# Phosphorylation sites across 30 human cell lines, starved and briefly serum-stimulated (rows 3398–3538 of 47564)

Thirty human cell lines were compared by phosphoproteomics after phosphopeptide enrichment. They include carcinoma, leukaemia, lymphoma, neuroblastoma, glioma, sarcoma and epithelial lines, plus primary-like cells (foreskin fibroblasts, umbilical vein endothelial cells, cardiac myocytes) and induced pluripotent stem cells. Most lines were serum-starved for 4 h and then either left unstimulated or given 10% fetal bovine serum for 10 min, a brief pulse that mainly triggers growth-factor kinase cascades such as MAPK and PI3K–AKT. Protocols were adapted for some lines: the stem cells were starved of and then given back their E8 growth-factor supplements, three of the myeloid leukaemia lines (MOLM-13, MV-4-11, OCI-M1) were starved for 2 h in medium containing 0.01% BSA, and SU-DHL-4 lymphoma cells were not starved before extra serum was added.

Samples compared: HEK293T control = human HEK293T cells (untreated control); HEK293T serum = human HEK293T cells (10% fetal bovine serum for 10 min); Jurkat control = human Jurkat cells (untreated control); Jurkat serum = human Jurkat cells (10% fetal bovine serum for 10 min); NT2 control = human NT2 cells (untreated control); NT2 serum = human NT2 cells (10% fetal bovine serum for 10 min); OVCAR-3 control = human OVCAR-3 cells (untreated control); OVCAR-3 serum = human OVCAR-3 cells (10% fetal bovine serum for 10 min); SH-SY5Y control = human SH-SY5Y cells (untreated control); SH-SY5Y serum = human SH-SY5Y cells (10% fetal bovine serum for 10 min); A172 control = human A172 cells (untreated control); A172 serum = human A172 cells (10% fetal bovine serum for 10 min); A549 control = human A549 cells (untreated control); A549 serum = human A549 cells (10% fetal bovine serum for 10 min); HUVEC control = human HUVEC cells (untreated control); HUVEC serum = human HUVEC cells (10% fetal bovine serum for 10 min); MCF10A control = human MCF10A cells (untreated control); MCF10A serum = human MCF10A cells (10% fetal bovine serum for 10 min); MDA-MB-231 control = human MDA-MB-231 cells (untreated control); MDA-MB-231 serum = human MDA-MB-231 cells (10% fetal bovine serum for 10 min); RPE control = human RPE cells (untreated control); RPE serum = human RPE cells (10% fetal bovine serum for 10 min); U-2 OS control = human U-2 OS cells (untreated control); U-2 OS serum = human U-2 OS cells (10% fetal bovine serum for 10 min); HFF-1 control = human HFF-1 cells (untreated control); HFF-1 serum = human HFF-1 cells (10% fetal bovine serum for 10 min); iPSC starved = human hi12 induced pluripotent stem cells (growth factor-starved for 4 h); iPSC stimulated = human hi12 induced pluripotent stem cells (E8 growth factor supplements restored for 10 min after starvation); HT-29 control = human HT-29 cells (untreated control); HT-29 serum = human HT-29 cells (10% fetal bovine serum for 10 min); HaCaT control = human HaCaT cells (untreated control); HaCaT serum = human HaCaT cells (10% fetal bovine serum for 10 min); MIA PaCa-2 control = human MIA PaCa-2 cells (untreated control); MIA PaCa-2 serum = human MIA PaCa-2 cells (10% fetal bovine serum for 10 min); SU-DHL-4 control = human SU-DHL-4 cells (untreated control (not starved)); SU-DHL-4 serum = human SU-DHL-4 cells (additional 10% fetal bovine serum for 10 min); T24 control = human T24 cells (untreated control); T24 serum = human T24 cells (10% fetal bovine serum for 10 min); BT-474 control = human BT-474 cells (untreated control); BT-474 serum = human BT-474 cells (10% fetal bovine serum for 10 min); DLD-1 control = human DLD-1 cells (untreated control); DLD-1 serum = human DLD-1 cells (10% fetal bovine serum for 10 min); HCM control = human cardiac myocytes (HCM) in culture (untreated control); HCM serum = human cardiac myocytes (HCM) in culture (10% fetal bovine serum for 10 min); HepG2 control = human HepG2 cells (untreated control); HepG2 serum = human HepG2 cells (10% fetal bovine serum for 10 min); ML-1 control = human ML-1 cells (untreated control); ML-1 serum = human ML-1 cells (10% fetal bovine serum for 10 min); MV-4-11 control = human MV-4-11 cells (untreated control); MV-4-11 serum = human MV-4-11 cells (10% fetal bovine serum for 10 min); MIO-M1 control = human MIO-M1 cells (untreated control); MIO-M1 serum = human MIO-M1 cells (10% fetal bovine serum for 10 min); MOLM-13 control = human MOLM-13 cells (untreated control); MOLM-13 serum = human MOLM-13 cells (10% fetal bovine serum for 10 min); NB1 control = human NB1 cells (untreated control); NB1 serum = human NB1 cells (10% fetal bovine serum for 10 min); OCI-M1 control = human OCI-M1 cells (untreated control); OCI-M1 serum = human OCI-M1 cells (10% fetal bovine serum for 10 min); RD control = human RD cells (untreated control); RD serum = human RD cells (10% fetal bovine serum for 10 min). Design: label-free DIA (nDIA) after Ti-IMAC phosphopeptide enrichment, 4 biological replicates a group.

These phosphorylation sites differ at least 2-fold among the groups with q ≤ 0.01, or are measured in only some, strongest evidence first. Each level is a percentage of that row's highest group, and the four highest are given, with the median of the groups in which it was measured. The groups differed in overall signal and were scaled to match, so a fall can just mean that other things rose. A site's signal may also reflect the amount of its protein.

| gene name | residue | accession | protein name | levels |
| --- | --- | --- | --- | --- |
| ATG2B | S1579 | Q96BY7 | Autophagy-related protein 2 homolog B | SH-SY5Y serum (100), SH-SY5Y control (96), NB1 serum (79), NB1 control (73), median of 58 (22) |
| PKN1 | S573 | Q16512 | Serine/threonine-protein kinase N1 | MV-4-11 serum (100), MV-4-11 control (85), OCI-M1 control (79), OCI-M1 serum (75), median of 34 (21) |
| NKD2 | S264 | Q969F2 | Protein naked cuticle homolog 2 | MV-4-11 serum (100), MV-4-11 control (96), OCI-M1 serum (42), OCI-M1 control (29), median of 30 (7) |
| DDX17 | S676 | Q92841 | Probable ATP-dependent RNA helicase DDX17 | HUVEC serum (100), HUVEC control (78), HEK293T control (70), HT-29 control (67), median of 54 (21) |
| MKNK2 | S452 | Q9HBH9 | MAP kinase-interacting serine/threonine-protein kinase 2 | MCF10A serum (100), MCF10A control (85), HFF-1 serum (85), MIA PaCa-2 serum (63), median of 54 (22) |
| KAZN | S318 | Q674X7 | Kazrin | ML-1 serum (100), ML-1 control (67), MIO-M1 serum (15), OVCAR-3 serum (9), median of 22 (2) |
| U2SURP | S485 | O15042 | U2 snRNP-associated SURP motif-containing protein | A549 control (100), HEK293T control (91), A549 serum (91), HEK293T serum (83), median of 56 (38) |
| BAD | S25 | Q92934 | Bcl2-associated agonist of cell death | BT-474 serum (100), OVCAR-3 control (97), BT-474 control (87), OVCAR-3 serum (84), median of 60 (18) |
| TRIP10 | S354 | Q15642 | Cdc42-interacting protein 4 | HFF-1 serum (100), HCM serum (65), ML-1 serum (41), RPE serum (39), median of 28 (3) |
| PTPN13 | S512 | Q12923 | Tyrosine-protein phosphatase non-receptor type 13 | HFF-1 control (100), ML-1 control (89), ML-1 serum (65), HFF-1 serum (63), median of 44 (7) |
| ZC3H13 | S348 | Q5T200 | Zinc finger CCCH domain-containing protein 13 | SU-DHL-4 control (100), SU-DHL-4 serum (95), HEK293T control (75), Jurkat control (64), median of 58 (11) |
| XRCC6 | S180 | P12956 | X-ray repair cross-complementing protein 6 | NB1 control (100), NB1 serum (96), MOLM-13 serum (79), MOLM-13 control (57), median of 58 (12) |
| PDE4DIP | S992 | Q5VU43 | Myomegalin | HFF-1 serum (100), HCM serum (64), HFF-1 control (64), HCM control (38), median of 18 (4) |
| SEC16B | S55 | Q96JE7 | Protein transport protein Sec16B | HepG2 control (100), HepG2 serum (73), HCM control (54), HCM serum (40), median of 18 (7) |
| HTATSF1 | S498 | O43719 | 17S U2 SnRNP complex component HTATSF1 | Jurkat control (100), HEK293T control (65), SU-DHL-4 serum (64), SU-DHL-4 control (58), median of 28 (6) |
| BSG | S362 | P35613 | Basigin | MCF10A serum (100), NT2 serum (83), MCF10A control (80), MIA PaCa-2 serum (75), median of 60 (27) |
| SORBS3 | T585 | O60504 | Vinexin | A172 serum (100), A172 control (87), HFF-1 serum (66), MIO-M1 control (66), median of 56 (13) |
| SQSTM1 | S24 | Q13501 | Sequestosome-1 | ML-1 control (100), MIO-M1 serum (64), MIO-M1 control (63), ML-1 serum (63), median of 30 (13) |
| RBL1 | S1041 | P28749 | Retinoblastoma-like protein 1 | MDA-MB-231 control (100), MOLM-13 serum (97), MOLM-13 control (90), MDA-MB-231 serum (79), median of 60 (29) |
| RAP1GAP2 | S45 | Q684P5 | Rap1 GTPase-activating protein 2 | iPSC stimulated (100), iPSC starved (92), MV-4-11 serum (77), MV-4-11 control (70), median of 44 (7) |
| TRAK1 | S919 | Q9UPV9 | Trafficking kinesin-binding protein 1 | HFF-1 serum (100), HUVEC control (98), HUVEC serum (97), HFF-1 control (96), median of 54 (16) |
| MPRIP | T166 | Q6WCQ1 | Myosin phosphatase Rho-interacting protein | HFF-1 serum (100), HCM serum (43), RPE serum (32), HFF-1 control (31), median of 36 (3) |
| SNX14 | S487 | Q9Y5W7 | Sorting nexin-14 | HCM control (100), HCM serum (77), HFF-1 control (44), ML-1 control (34), median of 32 (10) |
| TRIP10 | S299 | Q15642 | Cdc42-interacting protein 4 | HUVEC control (100), HUVEC serum (89), OVCAR-3 control (89), MIA PaCa-2 control (85), median of 60 (29) |
| ETV3 | S139 | P41162 | ETS translocation variant 3 | SH-SY5Y serum (100), SH-SY5Y control (100), ML-1 serum (98), NB1 control (91), median of 60 (37) |
| IRF3 | S175 | Q14653 | Interferon regulatory factor 3 | SU-DHL-4 serum (100), HT-29 control (93), SU-DHL-4 control (71), HaCaT serum (66), median of 58 (8) |
| SHROOM2 | S1098 | Q13796 | Protein Shroom2 | HUVEC control (100), HUVEC serum (88), ML-1 control (70), DLD-1 control (65), median of 28 (19) |
| BCL11A | S608 | Q9H165 | BCL11 transcription factor A | SU-DHL-4 control (100), SU-DHL-4 serum (93), Jurkat control (44), Jurkat serum (41), median of 38 (12) |
| CARMIL1 | T916 | Q5VZK9 | F-actin-uncapping protein LRRC16A | iPSC stimulated (100), MCF10A serum (94), MCF10A control (78), HCM control (73), median of 50 (21) |
| NEK1 | S664 | Q96PY6 | Serine/threonine-protein kinase Nek1 | HEK293T control (100), Jurkat serum (91), Jurkat control (89), HEK293T serum (89), median of 56 (27) |
| FAM83H | S785 | Q6ZRV2 | Protein FAM83H | HaCaT control (100), HaCaT serum (58), MCF10A control (17), HT-29 control (13), median of 44 (4) |
| NEDD4L | S479 | Q96PU5 | E3 ubiquitin-protein ligase NEDD4-like | MDA-MB-231 control (100), MDA-MB-231 serum (75), HT-29 control (41), BT-474 control (39), median of 50 (7) |
| E2F4 | S218 | Q16254 | Transcription factor E2F4 | MCF10A serum (100), HCM serum (95), DLD-1 serum (82), MCF10A control (65), median of 48 (20) |
| ZNF608 | S440 | Q9ULD9 | Zinc finger protein 608 | U-2 OS serum (100), OVCAR-3 serum (89), SU-DHL-4 serum (77), U-2 OS control (60), median of 46 (16) |
| CAST | S297 | P20810 | Calpastatin | HaCaT serum (100), HFF-1 serum (53), HFF-1 control (45), HCM control (44), median of 54 (7) |
| SHANK3 | S1652 | Q9BYB0 | SH3 and multiple ankyrin repeat domains protein 3 | HUVEC control (100), HUVEC serum (78), HepG2 control (2), HepG2 serum (2), median of 14 (<1) |
| TNS1 | T1209 | Q9HBL0 | Tensin-1 | HFF-1 serum (100), HCM serum (68), HCM control (50), RPE serum (49), median of 26 (8) |
| ATM | T1885 | Q13315 | Serine-protein kinase ATM | SU-DHL-4 serum (100), SU-DHL-4 control (89), HUVEC serum (80), MV-4-11 serum (72), median of 54 (9) |
| ARHGEF18 | S948 | Q6ZSZ5 | Rho guanine nucleotide exchange factor 18 | MOLM-13 control (100), SU-DHL-4 control (83), HaCaT serum (79), SU-DHL-4 serum (78), median of 56 (9) |
| PCDHGC3 | S733 | Q9UN70 | Protocadherin gamma-C3 | MIO-M1 serum (100), ML-1 control (63), MIO-M1 control (61), ML-1 serum (47), median of 24 (7) |
| ABL1 | S683 | P00519 | Tyrosine-protein kinase ABL1 | BT-474 control (100), HCM control (97), ML-1 control (77), BT-474 serum (71), median of 56 (20) |
| PRKCH | S675 | P24723 | Protein kinase C eta type | HUVEC serum (100), HUVEC control (99), BT-474 control (16), BT-474 serum (16), median of 32 (1) |
| ORC1 | S273 | Q13415 | Origin recognition complex subunit 1 | NT2 control (100), iPSC stimulated (86), iPSC starved (86), OCI-M1 control (69), median of 50 (11) |
| PROSER2 | S400 | Q86WR7 | Proline and serine-rich protein 2 | DLD-1 control (100), MDA-MB-231 control (58), HT-29 control (55), A549 control (46), median of 44 (7) |
| CD74 | S8 | P04233 | HLA class II histocompatibility antigen gamma chain | SU-DHL-4 serum (100), SU-DHL-4 control (62), MV-4-11 control (36), OCI-M1 control (34), median of 22 (8) |
| GRIPAP1 | S692 | Q4V328 | GRIP1-associated protein 1 | Jurkat serum (100), MV-4-11 serum (90), Jurkat control (82), RPE serum (74), median of 60 (39) |
| CDCA2 | S400 | Q69YH5 | Cell division cycle-associated protein 2 | iPSC stimulated (100), MOLM-13 serum (83), MOLM-13 control (81), Jurkat serum (56), median of 52 (9) |
| SHROOM4 | S299 | Q9ULL8 | Protein Shroom4 | HUVEC control (100), HUVEC serum (89), MDA-MB-231 serum (71), MIO-M1 serum (70), median of 24 (3) |
| FAM171B | S688 | Q6P995 | Protein FAM171B | HFF-1 serum (100), RD serum (59), RD control (50), HFF-1 control (37), median of 30 (5) |
| SYNE2 | S4136 | Q8WXH0 | Nesprin-2 | NB1 serum (100), NB1 control (94), MDA-MB-231 serum (75), SH-SY5Y serum (70), median of 34 (37) |
| GTF3C4 | S611 | Q9UKN8 | General transcription factor 3C polypeptide 4 | U-2 OS serum (100), iPSC stimulated (83), Jurkat serum (75), A549 serum (69), median of 60 (17) |
| ARHGEF5 | S1044 | Q12774 | Rho guanine nucleotide exchange factor 5 | MCF10A control (100), ML-1 serum (98), OVCAR-3 control (95), MCF10A serum (93), median of 24 (3) |
| HSPA4L | S579 | O95757 | Heat shock 70 kDa protein 4L | HT-29 control (100), HT-29 serum (98), HepG2 control (67), HepG2 serum (59), median of 54 (5) |
| CLEC16A | S980 | Q2KHT3 | Protein CLEC16A | HCM serum (100), HCM control (77), HFF-1 serum (74), T24 control (66), median of 60 (32) |
| TP53BP2 | S556 | Q13625 | Apoptosis-stimulating of p53 protein 2 | HFF-1 serum (100), A172 serum (95), A172 control (88), HCM serum (84), median of 34 (26) |
| YTHDC2 | S1221 | Q9H6S0 | 3'-5' RNA helicase YTHDC2 | A549 control (100), A549 serum (97), HEK293T control (96), A172 control (84), median of 52 (34) |
| AKAP5 | S178 | P24588 | A-kinase anchor protein 5 | NB1 control (100), NB1 serum (80), SH-SY5Y control (44), HEK293T control (36), median of 54 (6) |
| TCP1 | S551 | P17987 | T-complex protein 1 subunit alpha | MOLM-13 serum (100), MOLM-13 control (94), SH-SY5Y serum (90), U-2 OS serum (89), median of 60 (34) |
| LCP2 | S207 | Q13094 | Lymphocyte cytosolic protein 2 | OCI-M1 control (100), OCI-M1 serum (88), Jurkat serum (53), Jurkat control (48), median of 10 (35) |
| LIMA1 | S604 | Q9UHB6 | LIM domain and actin-binding protein 1 | HFF-1 serum (100), T24 serum (51), MIO-M1 serum (48), HCM serum (42), median of 60 (10) |
| RAB11B | S42 | Q15907 | Ras-related protein Rab-11B | HFF-1 serum (100), MIO-M1 serum (64), HCM serum (61), RPE serum (40), median of 42 (6) |
| GPHN | S188 | Q9NQX3 | Gephyrin | U-2 OS serum (100), U-2 OS control (43), OVCAR-3 serum (14), MCF10A serum (11), median of 52 (2) |
| RBPMS | T118 | Q93062 | RNA-binding protein with multiple splicing | HFF-1 serum (100), HCM serum (66), HCM control (23), RPE serum (19), median of 28 (4) |
| EIF4ENIF1 | S951 | Q9NRA8 | Eukaryotic translation initiation factor 4E transporter | SU-DHL-4 control (100), SU-DHL-4 serum (98), HaCaT control (56), SH-SY5Y control (52), median of 60 (15) |
| RC3H1 | S690 | Q5TC82 | Roquin-1 | NB1 control (100), BT-474 control (45), RD serum (43), ML-1 control (43), median of 58 (8) |
| SRRM2 | S395 | Q9UQ35 | Serine/arginine repetitive matrix protein 2 | Jurkat serum (100), Jurkat control (93), HUVEC serum (61), A172 serum (61), median of 58 (22) |
| PLCH1 | S1494 | Q4KWH8 | 1-phosphatidylinositol 4,5-bisphosphate phosphodiesterase eta-1 | NT2 serum (100), NT2 control (66), iPSC starved (56), BT-474 control (51), median of 30 (5) |
| CTTN | S282 | Q14247 | Src substrate cortactin | HT-29 control (100), HCM control (66), BT-474 control (43), HT-29 serum (39), median of 42 (3) |
| KSR1 | T270 | Q8IVT5 | Kinase suppressor of Ras 1 | A549 control (100), A549 serum (59), HUVEC control (58), HCM control (56), median of 58 (11) |
| TMSB4X | T34 | P62328 | Thymosin beta-4 | HCM control (100), HCM serum (70), MIO-M1 serum (55), HUVEC control (21), median of 52 (3) |
| PCYT1B | S315 | Q9Y5K3 | Choline-phosphate cytidylyltransferase B | HFF-1 control (100), HFF-1 serum (90), A172 serum (63), A172 control (60), median of 52 (7) |
| CHD7 | S557 | Q9P2D1 | Chromodomain-helicase-DNA-binding protein 7 | SH-SY5Y control (100), SU-DHL-4 control (68), SH-SY5Y serum (64), SU-DHL-4 serum (58), median of 48 (18) |
| CASKIN2 | S800 | Q8WXE0 | Caskin-2 | MIO-M1 serum (100), HCM serum (95), ML-1 serum (92), HUVEC serum (86), median of 48 (40) |
| ACTN1 | T230 | P12814 | Alpha-actinin-1 | HUVEC serum (100), HUVEC control (79), HFF-1 serum (54), HCM serum (48), median of 26 (6) |
| MYO9A | S1258 | B2RTY4 | Unconventional myosin-IXa | SU-DHL-4 control (100), SU-DHL-4 serum (74), OVCAR-3 serum (8), OVCAR-3 control (6), median of 24 (2) |
| PMS2 | S436 | P54278 | Mismatch repair endonuclease PMS2 | HaCaT control (100), SU-DHL-4 control (82), SU-DHL-4 serum (78), HaCaT serum (77), median of 44 (16) |
| PAK4 | S148 | O96013 | Serine/threonine-protein kinase PAK 4 | OVCAR-3 control (100), OVCAR-3 serum (59), SH-SY5Y control (43), HT-29 serum (43), median of 52 (4) |
| AK2 | S4 | P54819 | Adenylate kinase 2, mitochondrial | SU-DHL-4 control (100), SU-DHL-4 serum (68), MOLM-13 control (54), MV-4-11 serum (49), median of 26 (8) |
| RPL11 | S29 | P62913 | Large ribosomal subunit protein uL5 | HepG2 serum (100), HepG2 control (71), MOLM-13 control (34), DLD-1 control (32), median of 48 (3) |
| RELCH | S56 | Q9P260 | RAB11-binding protein RELCH | MIA PaCa-2 serum (100), HCM serum (89), MIA PaCa-2 control (76), HaCaT serum (70), median of 52 (29) |
| PDLIM7 | S111 | Q9NR12 | PDZ and LIM domain protein 7 | HFF-1 control (100), HCM control (78), HFF-1 serum (71), HCM serum (39), median of 48 (4) |
| TACC2 | S269 | O95359 | Transforming acidic coiled-coil-containing protein 2 | OVCAR-3 control (100), OVCAR-3 serum (66), DLD-1 control (41), DLD-1 serum (35), median of 24 (3) |
| NUP98 | S608 | P52948 | Nuclear pore complex protein Nup98-Nup96 | HEK293T control (100), NT2 control (92), HEK293T serum (87), SH-SY5Y control (83), median of 60 (11) |
| PIGB | S39 | Q92521 | GPI alpha-1,2-mannosyltransferase 3 | HCM serum (100), HFF-1 serum (96), HCM control (91), MIO-M1 serum (87), median of 54 (22) |
| PI4KA | S1436 | P42356 | Phosphatidylinositol 4-kinase alpha | HFF-1 control (100), HFF-1 serum (46), A172 serum (44), HUVEC control (43), median of 60 (7) |
| SEC16A | T2054 | O15027 | Protein transport protein Sec16A | BT-474 serum (100), BT-474 control (62), HCM serum (59), NB1 serum (57), median of 60 (15) |
| SRRM1 | S628 | Q8IYB3 | Serine/arginine repetitive matrix protein 1 | HaCaT control (100), SU-DHL-4 control (89), HaCaT serum (74), SU-DHL-4 serum (73), median of 44 (8) |
| ANLN | S485 | Q9NQW6 | Anillin | MIO-M1 serum (100), U-2 OS serum (61), OVCAR-3 serum (37), T24 serum (34), median of 60 (6) |
| MPRIP | S977 | Q6WCQ1 | Myosin phosphatase Rho-interacting protein | HFF-1 control (100), HFF-1 serum (79), RPE control (52), A549 control (51), median of 58 (16) |
| CAPG | T212 | P40121 | Macrophage-capping protein | MDA-MB-231 serum (100), MCF10A serum (96), MCF10A control (82), MDA-MB-231 control (65), median of 40 (5) |
| NHSL2 | S342 | Q5HYW2 | NHS-like protein 2 | HCM serum (100), ML-1 serum (94), NB1 serum (72), NB1 control (49), median of 24 (13) |
| SIPA1L1 | S1078 | O43166 | Signal-induced proliferation-associated 1-like protein 1 | HFF-1 control (100), OVCAR-3 serum (83), HFF-1 serum (76), OVCAR-3 control (55), median of 44 (5) |
| SAP30BP | S113 | Q9UHR5 | SAP30-binding protein | SH-SY5Y control (100), NT2 control (95), MIA PaCa-2 serum (78), SU-DHL-4 control (76), median of 58 (2) |
| ZNF318 | S527 | Q5VUA4 | Zinc finger protein 318 | SU-DHL-4 serum (100), SU-DHL-4 control (42), MIA PaCa-2 serum (12), MOLM-13 serum (12), median of 58 (2) |
| EML4 | S138 | Q9HC35 | Echinoderm microtubule-associated protein-like 4 | HT-29 serum (100), SH-SY5Y control (81), HT-29 control (80), HaCaT control (77), median of 22 (14) |
| PHETA1 | S213 | Q8N4B1 | Sesquipedalian-1 | MIO-M1 serum (100), ML-1 serum (99), MDA-MB-231 serum (97), HepG2 control (95), median of 60 (26) |
| DYNC1I2 | S51 | Q13409 | Cytoplasmic dynein 1 intermediate chain 2 | OVCAR-3 serum (100), MIA PaCa-2 control (95), MIA PaCa-2 serum (94), OVCAR-3 control (77), median of 44 (5) |
| NFATC1 | S245 | O95644 | Nuclear factor of activated T-cells, cytoplasmic 1 | SU-DHL-4 serum (100), SU-DHL-4 control (100), HUVEC control (87), HUVEC serum (85), median of 38 (18) |
| BRSK2 | S382 | Q8IWQ3 | Serine/threonine-protein kinase BRSK2 | NT2 control (100), iPSC starved (88), iPSC stimulated (79), HEK293T serum (79), median of 32 (12) |
| DOCK7 | S900 | Q96N67 | Dedicator of cytokinesis protein 7 | HFF-1 control (100), RPE control (73), HCM control (43), A172 control (41), median of 58 (19) |
| GOLGA2 | S37 | Q08379 | Golgin subfamily A member 2 | HaCaT control (100), BT-474 serum (63), HaCaT serum (61), SH-SY5Y serum (59), median of 54 (11) |
| HSP90AB1 | S206 | P08238 | Heat shock protein HSP 90-beta | MOLM-13 control (100), MOLM-13 serum (99), Jurkat control (17), SU-DHL-4 serum (12), median of 22 (1) |
| HNRNPA2B1 | S102 | P22626 | Heterogeneous nuclear ribonucleoproteins A2/B1 | SU-DHL-4 control (100), SU-DHL-4 serum (75), MOLM-13 control (7), MOLM-13 serum (5), median of 18 (<1) |
| MPRIP | S292 | Q6WCQ1 | Myosin phosphatase Rho-interacting protein | HFF-1 control (100), MCF10A control (43), RPE control (42), A549 control (40), median of 60 (7) |
| PAK2 | S152 | Q13177 | Serine/threonine-protein kinase PAK 2 | HUVEC control (100), HFF-1 serum (82), HUVEC serum (71), SU-DHL-4 serum (69), median of 48 (16) |
| FAM171A1 | S443 | Q5VUB5 | Protein FAM171A1 | HepG2 control (100), HepG2 serum (92), HUVEC control (84), RPE control (65), median of 36 (20) |
| IQSEC1 | S89 | Q6DN90 | IQ motif and SEC7 domain-containing protein 1 | HepG2 serum (100), HFF-1 serum (93), HepG2 control (86), HFF-1 control (74), median of 60 (20) |
| ARFGEF1 | S52 | Q9Y6D6 | Brefeldin A-inhibited guanine nucleotide-exchange protein 1 | SU-DHL-4 control (100), SU-DHL-4 serum (90), HT-29 serum (75), T24 serum (66), median of 40 (2) |
| CORO2A | S423 | Q92828 | Coronin-2A | NB1 serum (100), NB1 control (98), HT-29 control (96), HT-29 serum (92), median of 52 (3) |
| DOCK5 | S1766 | Q9H7D0 | Dedicator of cytokinesis protein 5 | MCF10A control (100), MCF10A serum (77), HFF-1 control (71), HFF-1 serum (71), median of 58 (15) |
| RIF1 | S1236 | Q5UIP0 | Telomere-associated protein RIF1 | A549 serum (100), A549 control (93), MV-4-11 control (47), MV-4-11 serum (47), median of 54 (19) |
| PALM3 | S420 | A6NDB9 | Paralemmin-3 | iPSC stimulated (100), NT2 serum (92), iPSC starved (88), NT2 control (88), median of 42 (12) |
| EPB41L2 | S499 | O43491 | Band 4.1-like protein 2 | HCM serum (100), HCM control (96), T24 control (43), RPE control (42), median of 52 (19) |
| GSDMD | S252 | P57764 | Gasdermin-D | MDA-MB-231 serum (100), U-2 OS serum (94), HFF-1 serum (89), OCI-M1 control (82), median of 48 (27) |
| DST | S2671 | Q03001 | Dystonin | HFF-1 serum (100), HFF-1 control (89), HCM serum (66), HUVEC serum (65), median of 38 (24) |
| AHNAK | S539 | Q09666 | Neuroblast differentiation-associated protein AHNAK | MCF10A control (100), HFF-1 control (89), HaCaT serum (82), HaCaT control (76), median of 44 (17) |
| ATP8B1 | S1207 | O43520 | Phospholipid-transporting ATPase IC | HCM serum (100), HCM control (99), T24 serum (46), T24 control (37), median of 38 (4) |
| IRS2 | S1174 | Q9Y4H2 | Insulin receptor substrate 2 | ML-1 serum (100), RPE serum (51), OVCAR-3 serum (51), HFF-1 serum (48), median of 44 (9) |
| DDI2 | S194 | Q5TDH0 | Protein DDI1 homolog 2 | MCF10A serum (100), OVCAR-3 serum (69), HepG2 serum (51), DLD-1 serum (48), median of 60 (4) |
| RAI14 | S293 | Q9P0K7 | Ankycorbin | HFF-1 serum (100), RPE serum (54), HCM serum (51), HCM control (50), median of 50 (7) |
| HNRNPL | S185 | P14866 | Heterogeneous nuclear ribonucleoprotein L | HaCaT control (100), SU-DHL-4 serum (87), SU-DHL-4 control (84), MIA PaCa-2 serum (66), median of 56 (4) |
| SEPTIN9 | T255 | Q9UHD8 | Septin-9 | RPE serum (100), HCM serum (94), ML-1 serum (92), DLD-1 serum (77), median of 52 (14) |
| RHPN2 | S642 | Q8IUC4 | Rhophilin-2 | DLD-1 control (100), DLD-1 serum (89), NT2 control (46), NT2 serum (42), median of 34 (11) |
| MAPK3 | Y204 | P27361 | Mitogen-activated protein kinase 3 | HUVEC serum (100), A172 serum (89), RPE serum (87), HFF-1 serum (86), median of 60 (16) |
| PPME1 | S15 | Q9Y570 | Protein phosphatase methylesterase 1 | A172 serum (100), A172 control (75), MIO-M1 serum (34), HaCaT serum (28), median of 60 (5) |
| BCAR3 | Y117 | O75815 | Breast cancer anti-estrogen resistance protein 3 | MIA PaCa-2 serum (100), MIA PaCa-2 control (89), A549 serum (88), A549 control (77), median of 46 (14) |
| GMIP | S914 | Q9P107 | GEM-interacting protein | MV-4-11 serum (100), MV-4-11 control (97), OCI-M1 control (50), OCI-M1 serum (45), median of 60 (4) |
| UTRN | S833 | P46939 | Utrophin | HUVEC serum (100), HepG2 serum (98), HUVEC control (94), HFF-1 serum (85), median of 44 (17) |
| TRPS1 | S178 | Q9UHF7 | Zinc finger transcription factor Trps1 | BT-474 control (100), BT-474 serum (91), OVCAR-3 control (71), HCM control (57), median of 42 (18) |
| TUBB4B | S172 | P68371 | Tubulin beta-4B chain | MOLM-13 control (100), MOLM-13 serum (76), SU-DHL-4 control (61), SU-DHL-4 serum (52), median of 60 (2) |
| CPSF4 | S212 | O95639 | Cleavage and polyadenylation specificity factor subunit 4 | SH-SY5Y control (100), SH-SY5Y serum (87), NT2 control (79), NT2 serum (63), median of 56 (18) |
| PTPN21 | S673 | Q16825 | Tyrosine-protein phosphatase non-receptor type 21 | HFF-1 control (100), HUVEC control (60), HUVEC serum (43), HFF-1 serum (41), median of 50 (12) |
| AJUBA | S141 | Q96IF1 | LIM domain-containing protein ajuba | ML-1 serum (100), HepG2 serum (76), MDA-MB-231 serum (34), ML-1 control (34), median of 30 (3) |
| PKP4 | Y1168 | Q99569 | Plakophilin-4 | MCF10A control (100), MCF10A serum (78), HT-29 control (49), HT-29 serum (39), median of 28 (10) |
| RFX3 | S155 | P48380 | Transcription factor RFX3 | SH-SY5Y serum (100), HT-29 control (98), OCI-M1 serum (96), SH-SY5Y control (96), median of 58 (21) |
| PPP1R12A | T406 | O14974 | Protein phosphatase 1 regulatory subunit 12A | iPSC stimulated (100), T24 serum (77), BT-474 serum (69), U-2 OS serum (67), median of 46 (13) |
| NAA80 | S217 | Q93015 | N-alpha-acetyltransferase 80 | T24 control (100), DLD-1 control (75), HUVEC control (62), HUVEC serum (47), median of 56 (7) |
| ARHGAP32 | S1401 | A7KAX9 | Rho GTPase-activating protein 32 | BT-474 control (100), DLD-1 control (73), HT-29 control (67), HaCaT control (21), median of 20 (4) |
| CDCA3 | T214 | Q99618 | Cell division cycle-associated protein 3 | MDA-MB-231 control (100), MDA-MB-231 serum (77), MIO-M1 control (72), U-2 OS control (65), median of 50 (16) |
| EFR3A | S220 | Q14156 | Protein EFR3 homolog A | ML-1 serum (100), HCM serum (73), MOLM-13 control (72), MV-4-11 serum (72), median of 30 (14) |
| TRIT1 | S443 | Q9H3H1 | tRNA dimethylallyltransferase | Jurkat control (100), Jurkat serum (97), NT2 control (90), NT2 serum (83), median of 60 (18) |